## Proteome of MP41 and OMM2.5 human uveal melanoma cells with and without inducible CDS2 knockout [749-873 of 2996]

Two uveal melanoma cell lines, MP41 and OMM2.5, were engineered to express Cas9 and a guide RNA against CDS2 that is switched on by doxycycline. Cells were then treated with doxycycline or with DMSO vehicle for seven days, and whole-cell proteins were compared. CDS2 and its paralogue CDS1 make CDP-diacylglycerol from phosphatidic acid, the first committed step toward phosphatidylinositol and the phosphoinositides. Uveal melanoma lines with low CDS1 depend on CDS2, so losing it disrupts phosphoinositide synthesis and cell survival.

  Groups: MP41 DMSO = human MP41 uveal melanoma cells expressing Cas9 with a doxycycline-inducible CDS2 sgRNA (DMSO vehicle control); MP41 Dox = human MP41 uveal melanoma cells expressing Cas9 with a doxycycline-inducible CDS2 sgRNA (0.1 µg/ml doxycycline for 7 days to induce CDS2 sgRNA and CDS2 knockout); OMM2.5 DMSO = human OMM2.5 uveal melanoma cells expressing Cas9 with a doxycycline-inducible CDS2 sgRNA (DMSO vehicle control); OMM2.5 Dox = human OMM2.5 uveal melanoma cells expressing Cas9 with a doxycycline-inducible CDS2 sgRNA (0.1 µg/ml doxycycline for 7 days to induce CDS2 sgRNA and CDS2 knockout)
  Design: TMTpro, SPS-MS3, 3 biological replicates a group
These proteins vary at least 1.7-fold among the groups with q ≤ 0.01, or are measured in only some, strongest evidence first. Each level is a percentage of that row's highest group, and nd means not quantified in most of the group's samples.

MICU3 [Q86XE3]: MP41 DMSO = 94, MP41 Dox = 100, OMM2.5 DMSO = 28, OMM2.5 Dox = 42; ARB2A [Q8WUF8]: MP41 DMSO = 90, MP41 Dox = 100, OMM2.5 DMSO = 30, OMM2.5 Dox = 28; GALK1 [P51570]: MP41 DMSO = 30, MP41 Dox = 33, OMM2.5 DMSO = 99, OMM2.5 Dox = 100; BCL10 [O95999]: MP41 DMSO = 100, MP41 Dox = 98, OMM2.5 DMSO = 30, OMM2.5 Dox = 33; TLK1 [Q9UKI8]: MP41 DMSO = 31, MP41 Dox = 27, OMM2.5 DMSO = 100, OMM2.5 Dox = 69; CEP170B [Q9Y4F5]: MP41 DMSO = 100, MP41 Dox = 98, OMM2.5 DMSO = 30, OMM2.5 Dox = 33; CRY1 [Q16526]: MP41 DMSO = 100, MP41 Dox = 86, OMM2.5 DMSO = 37, OMM2.5 Dox = 31; CAB39L [Q9H9S4]: MP41 DMSO = 28, MP41 Dox = 27, OMM2.5 DMSO = 100, OMM2.5 Dox = 76; ADAM9 [Q13443]: MP41 DMSO = 100, MP41 Dox = 78, OMM2.5 DMSO = 38, OMM2.5 Dox = 27; NCAPH [Q15003]: MP41 DMSO = 100, MP41 Dox = 88, OMM2.5 DMSO = 56, OMM2.5 Dox = 28; SGCE [O43556]: MP41 DMSO = 100, MP41 Dox = 87, OMM2.5 DMSO = 33, OMM2.5 Dox = 17; SNAI2 [O43623]: MP41 DMSO = 100, MP41 Dox = 90, OMM2.5 DMSO = 39, OMM2.5 Dox = 27; EBAG9 [O00559]: MP41 DMSO = 23, MP41 Dox = 28, OMM2.5 DMSO = 89, OMM2.5 Dox = 100; ABHD14B [Q96IU4]: MP41 DMSO = 18, MP41 Dox = 19, OMM2.5 DMSO = 62, OMM2.5 Dox = 100; DAB2IP [Q5VWQ8]: MP41 DMSO = 32, MP41 Dox = 34, OMM2.5 DMSO = 100, OMM2.5 Dox = 76; FNIP2 [Q9P278]: MP41 DMSO = 82, MP41 Dox = 100, OMM2.5 DMSO = 37, OMM2.5 Dox = 22; DTX3L [Q8TDB6]: MP41 DMSO = 27, MP41 Dox = 28, OMM2.5 DMSO = 100, OMM2.5 Dox = 93; KRI1 [Q8N9T8]: MP41 DMSO = 34, MP41 Dox = 36, OMM2.5 DMSO = 85, OMM2.5 Dox = 100; CDC6 [Q99741]: MP41 DMSO = 100, MP41 Dox = 85, OMM2.5 DMSO = 92, OMM2.5 Dox = 21; DPYSL2 [Q16555]: MP41 DMSO = 88, MP41 Dox = 100, OMM2.5 DMSO = 30, OMM2.5 Dox = 31; GPATCH4 [Q5T3I0]: MP41 DMSO = 34, MP41 Dox = 32, OMM2.5 DMSO = 99, OMM2.5 Dox = 100.
SOX6 [P35712]: MP41 DMSO = 100, MP41 Dox = 88, OMM2.5 DMSO = 30, OMM2.5 Dox = 37; ARHGAP21 [Q5T5U3]: MP41 DMSO = 94, MP41 Dox = 100, OMM2.5 DMSO = 33, OMM2.5 Dox = 33; PDIA5 [Q14554]: MP41 DMSO = 90, MP41 Dox = 100, OMM2.5 DMSO = 33, OMM2.5 Dox = 49; SLC7A11 [Q9UPY5]: MP41 DMSO = 19, MP41 Dox = 40, OMM2.5 DMSO = 31, OMM2.5 Dox = 100; DCAKD [Q8WVC6]: MP41 DMSO = 30, MP41 Dox = 37, OMM2.5 DMSO = 78, OMM2.5 Dox = 100; GLB1L [Q6UWU2]: MP41 DMSO = 95, MP41 Dox = 100, OMM2.5 DMSO = 33, OMM2.5 Dox = 34; TIPRL [O75663]: MP41 DMSO = 32, MP41 Dox = 34, OMM2.5 DMSO = 100, OMM2.5 Dox = 88; CKS1B [P61024]: MP41 DMSO = 100, MP41 Dox = 97, OMM2.5 DMSO = 48, OMM2.5 Dox = 27; FKBP2 [P26885]: MP41 DMSO = 81, MP41 Dox = 100, OMM2.5 DMSO = 24, OMM2.5 Dox = 33; MSH6 [P52701]: MP41 DMSO = 100, MP41 Dox = 93, OMM2.5 DMSO = 53, OMM2.5 Dox = 29; TMED1 [Q13445]: MP41 DMSO = 31, MP41 Dox = 32, OMM2.5 DMSO = 67, OMM2.5 Dox = 100; HNRNPUL2 [Q1KMD3]: MP41 DMSO = 99, MP41 Dox = 100, OMM2.5 DMSO = 36, OMM2.5 Dox = 34; EI24 [O14681]: MP41 DMSO = 42, MP41 Dox = 31, OMM2.5 DMSO = 91, OMM2.5 Dox = 100; TMX2 [Q9Y320]: MP41 DMSO = 100, MP41 Dox = 60, OMM2.5 DMSO = 44, OMM2.5 Dox = 26; GFM2 [Q969S9]: MP41 DMSO = 31, MP41 Dox = 37, OMM2.5 DMSO = 78, OMM2.5 Dox = 100; CHD1L [Q86WJ1]: MP41 DMSO = 100, MP41 Dox = 99, OMM2.5 DMSO = 39, OMM2.5 Dox = 32; UBE2V2 [Q15819]: MP41 DMSO = 100, MP41 Dox = 97, OMM2.5 DMSO = 30, OMM2.5 Dox = 33; AURKA [O14965]: MP41 DMSO = 85, MP41 Dox = 71, OMM2.5 DMSO = 100, OMM2.5 Dox = 27; DOP1A [Q5JWR5]: MP41 DMSO = 100, MP41 Dox = 99, OMM2.5 DMSO = 31, OMM2.5 Dox = 30; HELLS [Q9NRZ9]: MP41 DMSO = 77, MP41 Dox = 71, OMM2.5 DMSO = 100, OMM2.5 Dox = 26; ZNF512 [Q96ME7]: MP41 DMSO = 33, MP41 Dox = 38, OMM2.5 DMSO = 91, OMM2.5 Dox = 100.
RHBDD3 [Q9Y3P4]: MP41 DMSO = 100, MP41 Dox = 76, OMM2.5 DMSO = 34, OMM2.5 Dox = 24; ECHDC1 [Q9NTX5]: MP41 DMSO = 31, MP41 Dox = 33, OMM2.5 DMSO = 85, OMM2.5 Dox = 100; PDCD4 [Q53EL6]: MP41 DMSO = 26, MP41 Dox = 27, OMM2.5 DMSO = 100, OMM2.5 Dox = 70; PDP1 [Q9P0J1]: MP41 DMSO = 30, MP41 Dox = 31, OMM2.5 DMSO = 75, OMM2.5 Dox = 100; TRIP10 [Q15642]: MP41 DMSO = 31, MP41 Dox = 35, OMM2.5 DMSO = 98, OMM2.5 Dox = 100; GTPBP3 [Q969Y2]: MP41 DMSO = 26, MP41 Dox = 28, OMM2.5 DMSO = 84, OMM2.5 Dox = 100; KDM4D [Q6B0I6]: MP41 DMSO = 27, MP41 Dox = 31, OMM2.5 DMSO = 100, OMM2.5 Dox = 79; GLRX2 [Q9NS18]: MP41 DMSO = 28, MP41 Dox = 31, OMM2.5 DMSO = 44, OMM2.5 Dox = 100; COBLL1 [Q53SF7]: MP41 DMSO = 100, MP41 Dox = 95, OMM2.5 DMSO = 38, OMM2.5 Dox = 33; APOBEC3B [Q9UH17]: MP41 DMSO = 38, MP41 Dox = 26, OMM2.5 DMSO = 100, OMM2.5 Dox = 47; ALKBH8 [Q96BT7]: MP41 DMSO = 32, MP41 Dox = 33, OMM2.5 DMSO = 100, OMM2.5 Dox = 85; TRIP13 [Q15645]: MP41 DMSO = 98, MP41 Dox = 100, OMM2.5 DMSO = 44, OMM2.5 Dox = 30; RPTOR [Q8N122]: MP41 DMSO = 32, MP41 Dox = 40, OMM2.5 DMSO = 87, OMM2.5 Dox = 100; CLCN6 [P51797]: MP41 DMSO = 67, MP41 Dox = 100, OMM2.5 DMSO = 26, OMM2.5 Dox = 33; IPO8 [O15397]: MP41 DMSO = 98, MP41 Dox = 100, OMM2.5 DMSO = 36, OMM2.5 Dox = 34; LRRC40 [Q9H9A6]: MP41 DMSO = 100, MP41 Dox = 92, OMM2.5 DMSO = 43, OMM2.5 Dox = 32; IDH1 [O75874]: MP41 DMSO = 33, MP41 Dox = 41, OMM2.5 DMSO = 70, OMM2.5 Dox = 100; CAMK2D [Q13557]: MP41 DMSO = 97, MP41 Dox = 100, OMM2.5 DMSO = 28, OMM2.5 Dox = 37; SGCD [Q92629]: MP41 DMSO = 95, MP41 Dox = 100, OMM2.5 DMSO = 41, OMM2.5 Dox = 31; WFS1 [O76024]: MP41 DMSO = 48, MP41 Dox = 26, OMM2.5 DMSO = 100, OMM2.5 Dox = 69; PITHD1 [Q9GZP4]: MP41 DMSO = 100, MP41 Dox = 66, OMM2.5 DMSO = 37, OMM2.5 Dox = 21.
CENPU [Q71F23]: MP41 DMSO = 91, MP41 Dox = 100, OMM2.5 DMSO = 45, OMM2.5 Dox = 28; ARHGAP26 [Q9UNA1]: MP41 DMSO = 34, MP41 Dox = 31, OMM2.5 DMSO = 100, OMM2.5 Dox = 77; ULK4 [Q96C45]: MP41 DMSO = 100, MP41 Dox = 100, OMM2.5 DMSO = 23, OMM2.5 Dox = 19; MCM6 [Q14566]: MP41 DMSO = 100, MP41 Dox = 92, OMM2.5 DMSO = 49, OMM2.5 Dox = 31; TSC22D4 [Q9Y3Q8]: MP41 DMSO = 35, MP41 Dox = 40, OMM2.5 DMSO = 100, OMM2.5 Dox = 100; ATAD5 [Q96QE3]: MP41 DMSO = 100, MP41 Dox = 91, OMM2.5 DMSO = 53, OMM2.5 Dox = 31; ATIC [P31939]: MP41 DMSO = 31, MP41 Dox = 34, OMM2.5 DMSO = 100, OMM2.5 Dox = 100; NSD1 [Q96L73]: MP41 DMSO = 100, MP41 Dox = 92, OMM2.5 DMSO = 52, OMM2.5 Dox = 34; FAM120C [Q9NX05]: MP41 DMSO = 82, MP41 Dox = 100, OMM2.5 DMSO = 29, OMM2.5 Dox = 42; FBXO3 [Q9UK99]: MP41 DMSO = 100, MP41 Dox = 97, OMM2.5 DMSO = 39, OMM2.5 Dox = 34; MTR [Q99707]: MP41 DMSO = 32, MP41 Dox = 31, OMM2.5 DMSO = 100, OMM2.5 Dox = 82; SLC38A10 [Q9HBR0]: MP41 DMSO = 34, MP41 Dox = 30, OMM2.5 DMSO = 100, OMM2.5 Dox = 88; CLPTM1L [Q96KA5]: MP41 DMSO = 100, MP41 Dox = 71, OMM2.5 DMSO = 33, OMM2.5 Dox = 22; RIN3 [Q8TB24]: MP41 DMSO = 24, MP41 Dox = 27, OMM2.5 DMSO = 100, OMM2.5 Dox = 96; SGSH [P51688]: MP41 DMSO = 25, MP41 Dox = 35, OMM2.5 DMSO = 75, OMM2.5 Dox = 100; NMI [Q13287]: MP41 DMSO = 32, MP41 Dox = 35, OMM2.5 DMSO = 90, OMM2.5 Dox = 100; RB1 [P06400]: MP41 DMSO = 100, MP41 Dox = 89, OMM2.5 DMSO = 48, OMM2.5 Dox = 32; MIA3 [Q5JRA6]: MP41 DMSO = 30, MP41 Dox = 38, OMM2.5 DMSO = 73, OMM2.5 Dox = 100; ETFDH [Q16134]: MP41 DMSO = 91, MP41 Dox = 100, OMM2.5 DMSO = 29, OMM2.5 Dox = 38; PEX26 [Q7Z412]: MP41 DMSO = 97, MP41 Dox = 100, OMM2.5 DMSO = 56, OMM2.5 Dox = 23; PYCR2 [Q96C36]: MP41 DMSO = 33, MP41 Dox = 31, OMM2.5 DMSO = 84, OMM2.5 Dox = 100.
NRBF2 [Q96F24]: MP41 DMSO = 26, MP41 Dox = 30, OMM2.5 DMSO = 79, OMM2.5 Dox = 100; ARG2 [P78540]: MP41 DMSO = 27, MP41 Dox = 30, OMM2.5 DMSO = 100, OMM2.5 Dox = 64; IQGAP2 [Q13576]: MP41 DMSO = 41, MP41 Dox = 32, OMM2.5 DMSO = 100, OMM2.5 Dox = 82; TNKS [O95271]: MP41 DMSO = 100, MP41 Dox = 96, OMM2.5 DMSO = 36, OMM2.5 Dox = 34; ATM [Q13315]: MP41 DMSO = 32, MP41 Dox = 35, OMM2.5 DMSO = 90, OMM2.5 Dox = 100; TMEM237 [Q96Q45]: MP41 DMSO = 100, MP41 Dox = 97, OMM2.5 DMSO = 39, OMM2.5 Dox = 35; TBC1D14 [Q9P2M4]: MP41 DMSO = 28, MP41 Dox = 33, OMM2.5 DMSO = 100, OMM2.5 Dox = 87; PRODH [O43272]: MP41 DMSO = 65, MP41 Dox = 100, OMM2.5 DMSO = 12, OMM2.5 Dox = 19; SHPRH [Q149N8]: MP41 DMSO = 100, MP41 Dox = 99, OMM2.5 DMSO = 37, OMM2.5 Dox = 30; CD99 [P14209]: MP41 DMSO = 100, MP41 Dox = 92, OMM2.5 DMSO = 30, OMM2.5 Dox = 29; ALDH1B1 [P30837]: MP41 DMSO = 91, MP41 Dox = 100, OMM2.5 DMSO = 35, OMM2.5 Dox = 48; IFI16 [Q16666]: MP41 DMSO = 32, MP41 Dox = 35, OMM2.5 DMSO = 80, OMM2.5 Dox = 100; THYN1 [Q9P016]: MP41 DMSO = 28, MP41 Dox = 32, OMM2.5 DMSO = 82, OMM2.5 Dox = 100; TK1 [P04183]: MP41 DMSO = 81, MP41 Dox = 68, OMM2.5 DMSO = 100, OMM2.5 Dox = 24; ITGA2 [P17301]: MP41 DMSO = 96, MP41 Dox = 100, OMM2.5 DMSO = 30, OMM2.5 Dox = 32; SNAP25 [P60880]: MP41 DMSO = 100, MP41 Dox = 85, OMM2.5 DMSO = 28, OMM2.5 Dox = 25; MANF [P55145]: MP41 DMSO = 100, MP41 Dox = 94, OMM2.5 DMSO = 39, OMM2.5 Dox = 35; CPEB2 [Q7Z5Q1]: MP41 DMSO = 29, MP41 Dox = 32, OMM2.5 DMSO = 93, OMM2.5 Dox = 100; TGOLN2 [O43493]: MP41 DMSO = 32, MP41 Dox = 41, OMM2.5 DMSO = 79, OMM2.5 Dox = 100; CD99L2 [Q8TCZ2]: MP41 DMSO = 100, MP41 Dox = 88, OMM2.5 DMSO = 32, OMM2.5 Dox = 30; HINT3 [Q9NQE9]: MP41 DMSO = 28, MP41 Dox = 33, OMM2.5 DMSO = 79, OMM2.5 Dox = 100.
ERI1 [Q8IV48]: MP41 DMSO = 93, MP41 Dox = 100, OMM2.5 DMSO = 45, OMM2.5 Dox = 33; CMTR1 [Q8N1G2]: MP41 DMSO = 100, MP41 Dox = 97, OMM2.5 DMSO = 46, OMM2.5 Dox = 33; SLC19A1 [P41440]: MP41 DMSO = 30, MP41 Dox = 26, OMM2.5 DMSO = 100, OMM2.5 Dox = 44; OSBPL6 [Q9BZF3]: MP41 DMSO = 25, MP41 Dox = 29, OMM2.5 DMSO = 65, OMM2.5 Dox = 100; DCXR [Q7Z4W1]: MP41 DMSO = 29, MP41 Dox = 34, OMM2.5 DMSO = 87, OMM2.5 Dox = 100; RIPK2 [O43353]: MP41 DMSO = 35, MP41 Dox = 35, OMM2.5 DMSO = 82, OMM2.5 Dox = 100; ANKS1A [Q92625]: MP41 DMSO = 36, MP41 Dox = 34, OMM2.5 DMSO = 100, OMM2.5 Dox = 65; SNX25 [Q9H3E2]: MP41 DMSO = 98, MP41 Dox = 100, OMM2.5 DMSO = 28, OMM2.5 Dox = 41; FAM167B [Q9BTA0]: MP41 DMSO = 23, MP41 Dox = 36, OMM2.5 DMSO = 100, OMM2.5 Dox = 97; PPP1R14B [Q96C90]: MP41 DMSO = 100, MP41 Dox = 89, OMM2.5 DMSO = 35, OMM2.5 Dox = 30; FYTTD1 [Q96QD9]: MP41 DMSO = 95, MP41 Dox = 100, OMM2.5 DMSO = 30, OMM2.5 Dox = 34; CHMP7 [Q8WUX9]: MP41 DMSO = 100, MP41 Dox = 99, OMM2.5 DMSO = 32, OMM2.5 Dox = 33; OTUD6B [Q8N6M0]: MP41 DMSO = 33, MP41 Dox = 34, OMM2.5 DMSO = 68, OMM2.5 Dox = 100; RNF220 [Q5VTB9]: MP41 DMSO = 97, MP41 Dox = 100, OMM2.5 DMSO = 45, OMM2.5 Dox = 33; ABCD3 [P28288]: MP41 DMSO = 100, MP41 Dox = 78, OMM2.5 DMSO = 47, OMM2.5 Dox = 30; CANX [P27824]: MP41 DMSO = 100, MP41 Dox = 99, OMM2.5 DMSO = 32, OMM2.5 Dox = 42; NAV1 [Q8NEY1]: MP41 DMSO = 37, MP41 Dox = 33, OMM2.5 DMSO = 100, OMM2.5 Dox = 68; TRAM1 [Q15629]: MP41 DMSO = 44, MP41 Dox = 30, OMM2.5 DMSO = 100, OMM2.5 Dox = 93; CA8 [P35219]: MP41 DMSO = 91, MP41 Dox = 100, OMM2.5 DMSO = 25, OMM2.5 Dox = 41; TTYH2 [Q9BSA4]: MP41 DMSO = 32, MP41 Dox = 34, OMM2.5 DMSO = 70, OMM2.5 Dox = 100.